## Core metabolic enzyme levels in human TIG-3 fibroblasts across immortalization and Myc or RAS transformation

Human TIG-3 diploid fibroblasts were compared with three derived lines. The first was immortalized with telomerase (hTERT) and the SV40 early region, whose large T antigen inactivates p53 and RB and whose small T antigen inhibits PP2A. The other two were built from that immortalized line by adding either c-Myc or the constitutively active H-RAS G12V oncogene. A predefined set of core metabolic enzymes was measured by targeted multiple reaction monitoring against heavy-labelled recombinant protein standards.

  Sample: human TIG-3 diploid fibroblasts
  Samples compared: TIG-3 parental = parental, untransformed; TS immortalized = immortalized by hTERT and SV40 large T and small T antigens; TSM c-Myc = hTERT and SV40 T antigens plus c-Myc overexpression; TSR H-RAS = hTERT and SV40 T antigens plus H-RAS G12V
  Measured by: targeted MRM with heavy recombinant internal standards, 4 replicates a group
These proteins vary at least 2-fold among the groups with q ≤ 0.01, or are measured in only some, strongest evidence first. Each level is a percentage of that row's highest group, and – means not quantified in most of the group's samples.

  ALDH1A3 – Retinaldehyde dehydrogenase 3 [TIG-3 parental = 9, TS immortalized = 8, TSM c-Myc = 100, TSR H-RAS = 33]
  ALDOC – Fructose-bisphosphate aldolase C [TIG-3 parental = 45, TS immortalized = 63, TSM c-Myc = 6, TSR H-RAS = 100]
  ALDH2 – Aldehyde dehydrogenase, mitochondrial [TIG-3 parental = 100, TS immortalized = 54, TSM c-Myc = 14, TSR H-RAS = 63]
  MCAT – Malonyl-CoA-acyl carrier protein transacylase, mitochondrial [TIG-3 parental = 5, TS immortalized = 15, TSM c-Myc = 100, TSR H-RAS = 98]
  PC – Pyruvate carboxylase, mitochondrial [TIG-3 parental = 38, TS immortalized = 100, TSM c-Myc = 14, TSR H-RAS = 11]
  IDH2 – Isocitrate dehydrogenase [NADP], mitochondrial [TIG-3 parental = 100, TS immortalized = 99, TSM c-Myc = 26, TSR H-RAS = 56]
  ENO2 – Gamma-enolase [TIG-3 parental = 70, TS immortalized = 100, TSM c-Myc = 22, TSR H-RAS = 63]
  ECHS1 – Enoyl-CoA hydratase, mitochondrial [TIG-3 parental = 79, TS immortalized = 28, TSM c-Myc = 66, TSR H-RAS = 100]
  ALDH3A2 – Aldehyde dehydrogenase family 3 member A2 [TIG-3 parental = 21, TS immortalized = 43, TSM c-Myc = 100, TSR H-RAS = 66]
  PGM1 – Phosphoglucomutase-1 [TIG-3 parental = 58, TS immortalized = 100, TSM c-Myc = 35, TSR H-RAS = 57]
  ACAA2 – 3-ketoacyl-CoA thiolase, mitochondrial [TIG-3 parental = 100, TS immortalized = 44, TSM c-Myc = 47, TSR H-RAS = 25]
  ACO1 – Cytoplasmic aconitate hydratase [TIG-3 parental = 100, TS immortalized = 67, TSM c-Myc = 41, TSR H-RAS = 59]
  HK1 – Hexokinase-1 [TIG-3 parental = 65, TS immortalized = 75, TSM c-Myc = 47, TSR H-RAS = 100]
  LDHB – L-lactate dehydrogenase B chain [TIG-3 parental = 48, TS immortalized = 56, TSM c-Myc = 100, TSR H-RAS = 85]
  ACAT2 – Acetyl-CoA acetyltransferase, cytosolic [TIG-3 parental = 47, TS immortalized = 89, TSM c-Myc = 78, TSR H-RAS = 100]
  ALDH1B1 – Aldehyde dehydrogenase X, mitochondrial [TIG-3 parental = 36, TS immortalized = 35, TSM c-Myc = 100, TSR H-RAS = 34]
  PFKM – ATP-dependent 6-phosphofructokinase, muscle type [TIG-3 parental = 48, TS immortalized = 53, TSM c-Myc = 90, TSR H-RAS = 100]
  DCI – dodecenoyl-CoA isomerase [TIG-3 parental = 54, TS immortalized = 85, TSM c-Myc = 100, TSR H-RAS = 43]
  PECI – peroxisomal D3,D2-enoyl-CoA isomerase [TIG-3 parental = 77, TS immortalized = 100, TSM c-Myc = 56, TSR H-RAS = 44]

Only a fixed panel of metabolic enzymes was measured, so each enzyme's values compare its level across the four lines and say nothing about the rest of the proteome. Mitochondrial malonyl-CoA-acyl carrier protein transacylase (MCAT) is low in the parental fibroblasts and near its maximum in both the Myc and the RAS lines. Pyruvate carboxylase peaks in the immortalized line and is lowest in the two oncogene-transformed lines.